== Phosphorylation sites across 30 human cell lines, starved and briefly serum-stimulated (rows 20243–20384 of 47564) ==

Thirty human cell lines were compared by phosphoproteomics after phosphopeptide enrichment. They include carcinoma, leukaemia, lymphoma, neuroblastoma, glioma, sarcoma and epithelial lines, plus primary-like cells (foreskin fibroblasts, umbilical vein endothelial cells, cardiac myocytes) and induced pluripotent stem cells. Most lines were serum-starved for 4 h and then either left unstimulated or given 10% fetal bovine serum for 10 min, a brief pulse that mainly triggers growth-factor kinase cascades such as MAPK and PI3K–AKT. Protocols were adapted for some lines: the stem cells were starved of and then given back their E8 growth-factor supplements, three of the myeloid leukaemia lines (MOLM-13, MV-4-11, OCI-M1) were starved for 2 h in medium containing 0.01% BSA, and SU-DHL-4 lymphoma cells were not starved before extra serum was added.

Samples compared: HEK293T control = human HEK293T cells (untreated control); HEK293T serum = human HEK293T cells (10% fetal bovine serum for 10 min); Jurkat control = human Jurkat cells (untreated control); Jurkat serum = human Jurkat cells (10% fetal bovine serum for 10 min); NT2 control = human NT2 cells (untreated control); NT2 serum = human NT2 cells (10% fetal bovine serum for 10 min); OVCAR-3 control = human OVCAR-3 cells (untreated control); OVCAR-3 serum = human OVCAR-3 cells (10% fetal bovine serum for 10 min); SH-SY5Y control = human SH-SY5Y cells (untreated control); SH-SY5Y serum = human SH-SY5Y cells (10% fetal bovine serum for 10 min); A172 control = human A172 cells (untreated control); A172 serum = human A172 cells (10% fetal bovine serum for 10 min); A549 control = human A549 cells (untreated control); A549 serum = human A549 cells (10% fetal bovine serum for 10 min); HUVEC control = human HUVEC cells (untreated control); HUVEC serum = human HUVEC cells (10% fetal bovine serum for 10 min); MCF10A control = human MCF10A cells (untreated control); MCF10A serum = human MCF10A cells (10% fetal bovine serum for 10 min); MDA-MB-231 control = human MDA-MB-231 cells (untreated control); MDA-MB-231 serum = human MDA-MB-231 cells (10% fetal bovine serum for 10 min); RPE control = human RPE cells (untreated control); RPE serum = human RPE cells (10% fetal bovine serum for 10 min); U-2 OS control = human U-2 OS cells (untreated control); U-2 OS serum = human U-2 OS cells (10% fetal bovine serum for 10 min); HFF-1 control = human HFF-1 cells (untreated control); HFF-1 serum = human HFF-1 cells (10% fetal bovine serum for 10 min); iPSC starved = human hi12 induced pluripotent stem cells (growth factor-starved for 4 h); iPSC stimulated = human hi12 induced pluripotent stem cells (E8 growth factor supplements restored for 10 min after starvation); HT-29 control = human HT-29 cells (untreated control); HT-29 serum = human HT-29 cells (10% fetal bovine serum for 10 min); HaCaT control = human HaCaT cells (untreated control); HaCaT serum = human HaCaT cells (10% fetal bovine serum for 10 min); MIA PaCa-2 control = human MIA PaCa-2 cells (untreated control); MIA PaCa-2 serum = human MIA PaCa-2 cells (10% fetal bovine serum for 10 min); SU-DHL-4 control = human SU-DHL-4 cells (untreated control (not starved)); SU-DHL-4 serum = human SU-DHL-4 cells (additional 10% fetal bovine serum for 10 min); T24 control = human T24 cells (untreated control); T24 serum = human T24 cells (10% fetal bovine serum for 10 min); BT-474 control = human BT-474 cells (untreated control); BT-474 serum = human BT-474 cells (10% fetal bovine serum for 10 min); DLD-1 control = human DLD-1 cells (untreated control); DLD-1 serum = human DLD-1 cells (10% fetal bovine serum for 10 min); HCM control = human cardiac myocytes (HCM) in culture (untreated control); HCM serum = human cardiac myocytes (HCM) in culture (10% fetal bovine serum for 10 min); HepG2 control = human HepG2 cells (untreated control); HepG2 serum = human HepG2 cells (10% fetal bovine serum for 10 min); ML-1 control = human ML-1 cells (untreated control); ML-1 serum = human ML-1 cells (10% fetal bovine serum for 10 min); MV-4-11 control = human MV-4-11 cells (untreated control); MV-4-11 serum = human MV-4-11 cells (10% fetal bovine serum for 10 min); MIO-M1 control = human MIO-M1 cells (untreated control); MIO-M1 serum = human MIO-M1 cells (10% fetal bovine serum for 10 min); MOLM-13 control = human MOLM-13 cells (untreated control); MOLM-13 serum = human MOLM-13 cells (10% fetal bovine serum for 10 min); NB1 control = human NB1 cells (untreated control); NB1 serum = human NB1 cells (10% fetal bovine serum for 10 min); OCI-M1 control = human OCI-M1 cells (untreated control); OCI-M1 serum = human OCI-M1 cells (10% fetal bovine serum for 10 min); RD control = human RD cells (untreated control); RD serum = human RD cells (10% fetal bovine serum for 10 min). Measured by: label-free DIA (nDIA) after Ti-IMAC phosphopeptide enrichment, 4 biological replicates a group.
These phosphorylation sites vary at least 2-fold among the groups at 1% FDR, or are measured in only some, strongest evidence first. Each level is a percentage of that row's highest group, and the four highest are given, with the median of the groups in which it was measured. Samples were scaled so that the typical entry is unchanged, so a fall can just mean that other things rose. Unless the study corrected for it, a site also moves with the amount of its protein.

NUP35 S259 [Q8NFH5]: HepG2 serum (100), HepG2 control (83), ML-1 control (44), MCF10A control (44), median of 60 (16)
APC S2487 [P25054]: HEK293T control (100), U-2 OS control (84), HEK293T serum (67), SH-SY5Y control (67), median of 36 (35)
UBA7 S24 [P41226]: MV-4-11 serum (100), OCI-M1 serum (100), OCI-M1 control (98), HCM control (95), median of 26 (24)
DMXL1 S1901 [Q9Y485]: MCF10A control (100), DLD-1 control (65), MIA PaCa-2 serum (62), MIA PaCa-2 control (59), median of 52 (29)
GNG2 S8 [P59768]: NB1 serum (100), NB1 control (96), RD control (94), RD serum (92), median of 20 (27)
ATF1 S198 [P18846]: T24 control (100), OCI-M1 serum (68), OCI-M1 control (65), DLD-1 serum (63), median of 60 (24)
ATG2B S255 [Q96BY7]: HCM serum (100), NB1 serum (89), NB1 control (88), HCM control (87), median of 60 (37)
RPL3 S313 [P39023]: MOLM-13 serum (100), MOLM-13 control (78), OCI-M1 serum (12), MV-4-11 serum (12), median of 10 (9)
ZNF507 S884 [Q8TCN5]: MDA-MB-231 serum (100), MOLM-13 serum (79), Jurkat serum (76), NT2 serum (65), median of 36 (23)
PCBP1 S173 [Q15365]: MV-4-11 serum (100), MV-4-11 control (77), Jurkat serum (69), Jurkat control (67), median of 60 (21)
MBD5 S264 [Q9P267]: HCM serum (100), HCM control (98), SH-SY5Y control (69), SH-SY5Y serum (52), median of 54 (11)
PARD3B S973 [Q8TEW8]: OVCAR-3 serum (100), OVCAR-3 control (92), HFF-1 control (89), T24 serum (68), median of 32 (9)
AHCYL2 S502 [Q96HN2]: RD serum (100), HFF-1 serum (64), ML-1 control (57), HFF-1 control (44), median of 30 (15)
EIF4G3 S495 [O43432]: HFF-1 control (100), HFF-1 serum (70), HCM control (63), RPE control (59), median of 60 (23)
BPTF S2370 [Q12830]: SU-DHL-4 control (100), SU-DHL-4 serum (77), SH-SY5Y control (70), SH-SY5Y serum (66), median of 60 (33)
BACC1 S96 [Q8IXM2]: MDA-MB-231 serum (100), MOLM-13 serum (93), NT2 control (91), MDA-MB-231 control (90), median of 60 (56)
VIM T446 [P08670]: HCM control (100), MIO-M1 serum (79), HFF-1 serum (74), HFF-1 control (68), median of 12 (31)
PUM2 S58 [Q8TB72]: NB1 serum (100), NB1 control (83), RD serum (69), HCM serum (63), median of 48 (18)
UBE2O T1222 [Q9C0C9]: SH-SY5Y serum (100), HEK293T serum (81), HepG2 control (81), NB1 serum (80), median of 46 (17)
CCDC8 S261 [Q9H0W5]: ML-1 control (100), ML-1 serum (93), HEK293T control (87), RD control (84), median of 24 (30)
PARD3B S971 [Q8TEW8]: OVCAR-3 serum (100), OVCAR-3 control (92), HFF-1 control (89), T24 serum (68), median of 32 (9)
ARHGEF2 S696 [Q92974]: RD serum (100), MCF10A control (98), A172 serum (98), MDA-MB-231 serum (93), median of 58 (33)
CTNND1 Y257 [O60716]: MCF10A control (100), HT-29 control (82), HT-29 serum (80), MCF10A serum (78), median of 26 (30)
ALDH1A1 T144 [P00352]: A549 control (100), A549 serum (83), HFF-1 serum (26), HFF-1 control (24), median of 12 (5)
RBM14 S618 [Q96PK6]: SU-DHL-4 serum (100), MDA-MB-231 serum (73), MIO-M1 serum (67), HepG2 serum (66), median of 60 (26)
FRYL S1978 [O94915]: HUVEC control (100), HUVEC serum (97), RPE control (95), MCF10A control (86), median of 58 (50)
GIGYF2 S1284 [Q6Y7W6]: HCM control (100), BT-474 control (62), HFF-1 control (59), RD control (55), median of 58 (22)
PRRC2C S500 [Q9Y520]: SH-SY5Y control (100), NT2 control (47), SH-SY5Y serum (41), NT2 serum (22), median of 22 (7)
AKT3 S120 [Q9Y243]: SH-SY5Y serum (100), A172 control (66), NB1 serum (60), SH-SY5Y control (57), median of 34 (16)
CAMSAP3 S1080 [Q9P1Y5]: OVCAR-3 serum (100), BT-474 serum (66), OVCAR-3 control (55), BT-474 control (49), median of 26 (10)
CCDC97 S212 [Q96F63]: Jurkat control (100), Jurkat serum (94), MV-4-11 serum (91), MV-4-11 control (79), median of 60 (21)
HUWE1 S1907 [Q7Z6Z7]: OVCAR-3 serum (100), OVCAR-3 control (92), HaCaT control (87), HaCaT serum (77), median of 60 (16)
CHD2 S1728 [O14647]: T24 serum (100), HCM serum (91), MCF10A control (70), MCF10A serum (67), median of 58 (28)
DGUOK S42 [Q16854]: MDA-MB-231 serum (100), HepG2 control (45), HepG2 serum (32), MOLM-13 serum (27), median of 26 (6)
QKI S69 [Q96PU8]: HUVEC control (100), HUVEC serum (89), HepG2 control (72), RPE control (64), median of 48 (18)
KMT2A S1119 [Q03164]: Jurkat control (100), Jurkat serum (92), MV-4-11 serum (85), MV-4-11 control (69), median of 44 (53)
THAP4 S186 [Q8WY91]: RD control (100), RD serum (98), NT2 serum (32), iPSC starved (30), median of 28 (12)
RIF1 S1616 [Q5UIP0]: Jurkat control (100), Jurkat serum (96), OCI-M1 serum (89), A549 control (87), median of 60 (42)
YES1 S276 [P07947]: HepG2 control (100), HepG2 serum (97), A549 control (76), A549 serum (68), median of 16 (42)
SLC39A10 S570 [Q9ULF5]: MIA PaCa-2 serum (100), MIA PaCa-2 control (99), NT2 serum (65), OVCAR-3 serum (63), median of 30 (12)
SYMPK T1083 [Q92797]: SU-DHL-4 control (100), OCI-M1 control (70), MOLM-13 serum (62), OCI-M1 serum (60), median of 34 (18)
DACT3 S293 [Q96B18]: MIO-M1 control (100), HCM control (92), SH-SY5Y control (45), SH-SY5Y serum (44), median of 12 (19)
TBC1D9B S1138 [Q66K14]: A172 serum (100), A172 control (80), DLD-1 serum (48), DLD-1 control (43), median of 34 (9)
PPIG S356 and/or T358 [Q13427]: NT2 control (100), MIA PaCa-2 control (90), NT2 serum (87), HFF-1 control (85), median of 60 (60)
PUM1 S124 [Q14671]: MIA PaCa-2 serum (100), NT2 serum (99), SH-SY5Y serum (89), MIA PaCa-2 control (86), median of 60 (41)
CASZ1 S981 [Q86V15]: BT-474 serum (100), BT-474 control (93), HaCaT control (26), HT-29 serum (19), median of 22 (10)
TBX2 S705 [Q13207]: SH-SY5Y control (100), MIA PaCa-2 serum (28), MIA PaCa-2 control (27), HEK293T control (13), median of 12 (4)
PLEKHG1 S1192 [Q9ULL1]: HT-29 control (100), OVCAR-3 control (100), HT-29 serum (60), MCF10A control (46), median of 28 (9)
EP300 T1906 [Q09472]: iPSC starved (100), iPSC stimulated (83), U-2 OS control (53), NB1 control (47), median of 18 (21)
PPP1R12A S432 [O14974]: T24 serum (100), T24 control (81), OVCAR-3 control (60), HaCaT serum (43), median of 12 (14)
KDM2A S883 [Q9Y2K7]: Jurkat serum (100), BT-474 serum (99), MOLM-13 control (62), OCI-M1 serum (59), median of 34 (15)
RPA2 S29 [P15927]: MOLM-13 serum (100), MV-4-11 serum (86), MOLM-13 control (80), DLD-1 control (75), median of 46 (19)
AHDC1 S829 [Q5TGY3]: RD serum (100), ML-1 serum (88), U-2 OS control (76), SU-DHL-4 serum (72), median of 30 (25)
AGGF1 S667 [Q8N302]: RPE serum (100), HCM control (94), HCM serum (50), HT-29 control (44), median of 18 (18)
PELI3 S11 [Q8N2H9]: HEK293T control (100), A172 control (83), Jurkat serum (65), Jurkat control (64), median of 34 (15)
BCL11B T406 [Q9C0K0]: Jurkat serum (100), Jurkat control (30), U-2 OS control (3), U-2 OS serum (2), median of 10 (<1)
LRRFIP1 S467 [Q32MZ4]: MV-4-11 control (100), MV-4-11 serum (91), HaCaT serum (72), RD serum (65), median of 32 (41)
SYDE1 S645 [Q6ZW31]: T24 serum (100), T24 control (87), MIO-M1 control (47), MIA PaCa-2 serum (34), median of 18 (3)
CDK18 S134 [Q07002]: NB1 serum (100), MDA-MB-231 serum (72), RPE serum (60), NB1 control (60), median of 24 (29)
ZFYVE16 S903 [Q7Z3T8]: T24 serum (100), A549 serum (68), MCF10A serum (59), OVCAR-3 serum (57), median of 18 (3)
TTBK2 T332 [Q6IQ55]: NB1 serum (100), NB1 control (72), RD serum (60), MIA PaCa-2 control (56), median of 24 (22)
ANK2 T2239 [Q01484]: NB1 serum (100), NB1 control (95), SH-SY5Y serum (5), SH-SY5Y control (4), median of 6 (4)
SEPTIN8 S20 [Q92599]: MCF10A control (100), MCF10A serum (99), RPE control (64), HFF-1 control (63), median of 52 (23)
MAP1B T1932 [P46821]: A172 serum (100), A172 control (79), iPSC stimulated (32), NB1 control (29), median of 32 (9)
PHRF1 S1095 [Q9P1Y6]: SU-DHL-4 control (100), SU-DHL-4 serum (99), HepG2 control (70), HepG2 serum (59), median of 30 (22)
TOB2 S254 [Q14106]: MIA PaCa-2 serum (100), MIA PaCa-2 control (77), HepG2 serum (73), OCI-M1 serum (63), median of 48 (20)
CENPF S3079 [P49454]: SH-SY5Y serum (100), NB1 serum (98), U-2 OS serum (93), SH-SY5Y control (91), median of 56 (50)
AFDN S246 [P55196]: OVCAR-3 control (100), OVCAR-3 serum (67), HT-29 serum (59), HT-29 control (56), median of 24 (11)
HCFC1 S26 [P51610]: OCI-M1 control (100), OCI-M1 serum (85), NT2 control (35), NT2 serum (34), median of 26 (11)
ZBTB8A S167 [Q96BR9]: T24 control (100), Jurkat control (97), HEK293T control (96), Jurkat serum (94), median of 52 (30)
CRTC1 S64 [Q6UUV9]: HFF-1 control (100), HepG2 serum (85), RD control (81), HepG2 control (77), median of 60 (38)
C2orf49 S189 [Q9BVC5]: HepG2 control (100), HepG2 serum (98), MCF10A control (94), HT-29 control (85), median of 60 (38)
DLGAP4 S601 [Q9Y2H0]: A172 control (100), A172 serum (96), BT-474 serum (87), OVCAR-3 serum (67), median of 18 (34)
RBM4B S86 [Q9BQ04]: HepG2 serum (100), HT-29 control (92), SU-DHL-4 control (86), HT-29 serum (85), median of 60 (27)
PSMA5 S56 [P28066]: HepG2 serum (100), HepG2 control (80), HFF-1 control (70), ML-1 control (66), median of 60 (16)
NAA30 S190 [Q147X3]: HCM serum (100), HFF-1 serum (67), RPE serum (60), HCM control (57), median of 58 (27)
ARHGAP32 S952 [A7KAX9]: HT-29 serum (100), HT-29 control (99), HaCaT control (96), HaCaT serum (83), median of 50 (18)
NUFIP2 S652 [Q7Z417]: A172 serum (100), RPE serum (84), A172 control (73), OVCAR-3 serum (68), median of 60 (41)
PSPC1 S477 [Q8WXF1]: HepG2 control (100), iPSC starved (91), iPSC stimulated (87), HepG2 serum (87), median of 60 (28)
PSME1 S55 [Q06323]: T24 serum (100), ML-1 control (97), HepG2 control (95), T24 control (94), median of 32 (42)
NASP S269 [P49321]: NT2 control (100), NT2 serum (77), SH-SY5Y serum (36), SH-SY5Y control (25), median of 26 (7)
SEC16A S534 [O15027]: BT-474 serum (100), BT-474 control (79), MIA PaCa-2 serum (74), MDA-MB-231 serum (51), median of 24 (28)
ZNF507 S404 [Q8TCN5]: HepG2 serum (100), HepG2 control (91), NT2 control (85), Jurkat control (70), median of 40 (26)
DOT1L S1213 [Q8TEK3]: HepG2 serum (100), HepG2 control (90), MV-4-11 serum (88), MV-4-11 control (85), median of 58 (34)
SPEN S3025 [Q96T58]: HEK293T control (100), HEK293T serum (95), Jurkat serum (25), A549 serum (19), median of 36 (9)
SPTBN1 S2341 [Q01082]: HFF-1 control (100), RPE control (84), HUVEC control (81), MDA-MB-231 control (78), median of 56 (42)
RAF1 Y232 [P04049]: SH-SY5Y control (100), NB1 serum (59), NT2 serum (55), A172 control (41), median of 48 (16)
PHF3 S1630 [Q92576]: SU-DHL-4 serum (100), SU-DHL-4 control (65), MOLM-13 control (14), U-2 OS control (14), median of 30 (5)
SGO2 S1151 [Q562F6]: MV-4-11 control (100), MOLM-13 control (97), MOLM-13 serum (91), MV-4-11 serum (75), median of 10 (36)
SRCIN1 S364 [Q9C0H9]: BT-474 serum (100), BT-474 control (72), HepG2 control (1), HepG2 serum (<1), median of 6 (<1)
EPB41L2 S170 [O43491]: HCM serum (100), HCM control (74), DLD-1 serum (70), HFF-1 serum (62), median of 42 (30)
NOMO3 S1205 [P69849]: Jurkat control (100), Jurkat serum (97), MOLM-13 serum (67), BT-474 control (63), median of 52 (36)
FAM120A S1075 [Q9NZB2]: T24 serum (100), OVCAR-3 serum (37), HaCaT control (34), T24 control (33), median of 22 (12)
HUWE1 S3317 [Q7Z6Z7]: OCI-M1 control (100), OCI-M1 serum (80), NT2 serum (52), NT2 control (50), median of 12 (8)
SPEN S749 [Q96T58]: SU-DHL-4 serum (100), SU-DHL-4 control (88), HEK293T control (54), T24 serum (44), median of 12 (3)
CHEK1 S331 [O14757]: Jurkat serum (100), iPSC stimulated (91), Jurkat control (90), OCI-M1 serum (89), median of 24 (33)
TAF15 S79 [Q92804]: HUVEC serum (100), HUVEC control (72), HT-29 control (43), HCM control (36), median of 16 (20)
RAB6B S23 [Q9NRW1]: BT-474 control (100), BT-474 serum (99), MIO-M1 control (89), HepG2 control (85), median of 60 (29)
SAFB2 S507 [Q14151]: HEK293T control (100), HEK293T serum (72), SH-SY5Y control (38), SH-SY5Y serum (34), median of 36 (15)
NOB1 S352 [Q9ULX3]: HEK293T control (100), OVCAR-3 control (98), HEK293T serum (77), NT2 control (60), median of 24 (10)
SF3B1 T434 [O75533]: iPSC starved (100), HEK293T serum (96), HEK293T control (92), U-2 OS serum (85), median of 60 (45)
TRIP12 S1376 [Q14669]: U-2 OS serum (100), A172 serum (71), Jurkat serum (45), A172 control (34), median of 34 (12)
APPL2 T399 [Q8NEU8]: HFF-1 control (100), HUVEC control (37), HCM control (34), HUVEC serum (25), median of 28 (6)
MASTL S631 [Q96GX5]: OVCAR-3 control (100), OVCAR-3 serum (66), NT2 control (58), HaCaT serum (36), median of 22 (10)
PNMT S7 [P11086]: BT-474 serum (100), BT-474 control (93), NT2 control (8), NT2 serum (6), median of 8 (5)
PROB1 S260 [E7EW31]: RD control (100), RD serum (97), HFF-1 serum (8), HFF-1 control (5), median of 12 (2)
PANX1 S182 [Q96RD7]: HaCaT control (100), HaCaT serum (60), MIO-M1 control (59), DLD-1 control (55), median of 50 (18)
ZCCHC7 S482 [Q8N3Z6]: Jurkat serum (100), Jurkat control (90), MOLM-13 control (85), DLD-1 control (82), median of 50 (36)
SYNPO Y885 [Q8N3V7]: U-2 OS serum (100), RPE serum (79), HFF-1 serum (71), U-2 OS control (67), median of 20 (13)
POLQ Y2230 [O75417]: SH-SY5Y control (100), NB1 serum (94), SH-SY5Y serum (91), NB1 control (91), median of 38 (22)
AHNAK S201 [Q09666]: HaCaT serum (100), ML-1 serum (73), OVCAR-3 serum (70), HFF-1 serum (70), median of 36 (11)
ARID2 S626 [Q68CP9]: RD serum (100), RD control (62), RPE serum (60), MV-4-11 control (59), median of 32 (13)
CAMSAP3 S685 [Q9P1Y5]: BT-474 serum (100), BT-474 control (75), HepG2 serum (69), HepG2 control (62), median of 32 (18)
KMT2D S654 [O14686]: SU-DHL-4 serum (100), iPSC stimulated (71), MOLM-13 serum (70), HaCaT serum (69), median of 52 (28)
ADSL S15 [P30566]: OCI-M1 control (100), Jurkat control (100), OCI-M1 serum (96), Jurkat serum (93), median of 34 (41)
ARHGEF2 S163 [Q92974]: OCI-M1 serum (100), OCI-M1 control (92), RD serum (70), RD control (69), median of 60 (21)
MSANTD2 S83 [Q6P1R3]: SH-SY5Y control (100), SH-SY5Y serum (79), Jurkat control (41), DLD-1 control (41), median of 22 (15)
POLM S12 [Q9NP87]: Jurkat serum (100), Jurkat control (96), A172 control (95), SU-DHL-4 control (91), median of 60 (28)
CMIP S377 [Q8IY22]: A549 control (100), A549 serum (93), iPSC stimulated (84), OCI-M1 serum (84), median of 58 (30)
KIAA1671 S558 [Q9BY89]: MCF10A serum (100), MDA-MB-231 control (89), DLD-1 control (77), MCF10A control (67), median of 38 (18)
SRSF7 S165 [Q16629]: SU-DHL-4 serum (100), SU-DHL-4 control (87), Jurkat control (68), HEK293T control (59), median of 38 (12)
ZBTB46 S234 [Q86UZ6]: iPSC starved (100), iPSC stimulated (98), HepG2 serum (59), HepG2 control (52), median of 32 (10)
TRAPPC12 S78 [Q8WVT3]: HUVEC serum (100), U-2 OS serum (95), MV-4-11 serum (93), Jurkat serum (85), median of 20 (38)
ACACA S50 [Q13085]: MCF10A serum (100), A549 serum (81), BT-474 control (70), SU-DHL-4 serum (69), median of 56 (25)
PATL1 S179 [Q86TB9]: HT-29 serum (100), BT-474 control (95), BT-474 serum (80), A172 serum (75), median of 60 (38)
SH3D19 S369 [Q5HYK7]: MIA PaCa-2 serum (100), MIA PaCa-2 control (86), HT-29 control (81), HEK293T control (79), median of 16 (38)
DOP1B T2267 [Q9Y3R5]: BT-474 control (100), NB1 serum (53), NB1 control (52), BT-474 serum (46), median of 20 (9)
MIS18BP1 S192 [Q6P0N0]: MV-4-11 serum (100), MV-4-11 control (88), MOLM-13 serum (85), MOLM-13 control (84), median of 22 (36)
ATXN2L S684 [Q8WWM7]: MIA PaCa-2 serum (100), NT2 control (96), MIA PaCa-2 control (87), HaCaT control (81), median of 60 (37)
ANKRD17 T5 [O75179]: NT2 serum (100), ML-1 control (97), HUVEC control (86), ML-1 serum (71), median of 12 (57)
ARID1B S1155 [Q8NFD5]: OCI-M1 control (100), OCI-M1 serum (99), HepG2 serum (96), SH-SY5Y control (81), median of 34 (21)
EPS8L1 T553 [Q8TE68]: HT-29 serum (100), HT-29 control (97), OVCAR-3 control (29), OVCAR-3 serum (21), median of 12 (14)
NCOR2 S956 [Q9Y618]: A549 control (100), A549 serum (96), BT-474 control (87), U-2 OS control (86), median of 60 (45)
SNW1 T180 [Q13573]: HaCaT control (100), HaCaT serum (95), MIA PaCa-2 control (72), MIA PaCa-2 serum (65), median of 56 (24)
SALL1 S1198 [Q9NSC2]: NT2 serum (100), NT2 control (90), HEK293T serum (55), iPSC stimulated (55), median of 22 (18)
MAPK6 S452 [Q16659]: MCF10A control (100), MCF10A serum (86), HUVEC control (68), iPSC starved (40), median of 22 (23)
SPEG S1172 [Q15772]: A172 serum (100), RPE serum (28), A172 control (23), RD serum (18), median of 18 (3)
AHNAK S3724 [Q09666]: HaCaT serum (100), A172 serum (76), A172 control (74), HaCaT control (51), median of 38 (9)
FUBP1 T87 [Q96AE4]: Jurkat control (100), T24 control (88), OCI-M1 control (81), ML-1 serum (66), median of 32 (20)
FGD5 S699 [Q6ZNL6]: HUVEC control (100), HUVEC serum (74), NT2 control (26), NT2 serum (19), median of 8 (4)
PLEKHA6 S854 [Q9Y2H5]: HT-29 control (100), HT-29 serum (63), MCF10A control (35), NB1 control (33), median of 26 (5)
PML T409 [P29590]: RPE serum (100), ML-1 serum (88), RPE control (84), A172 serum (78), median of 20 (29)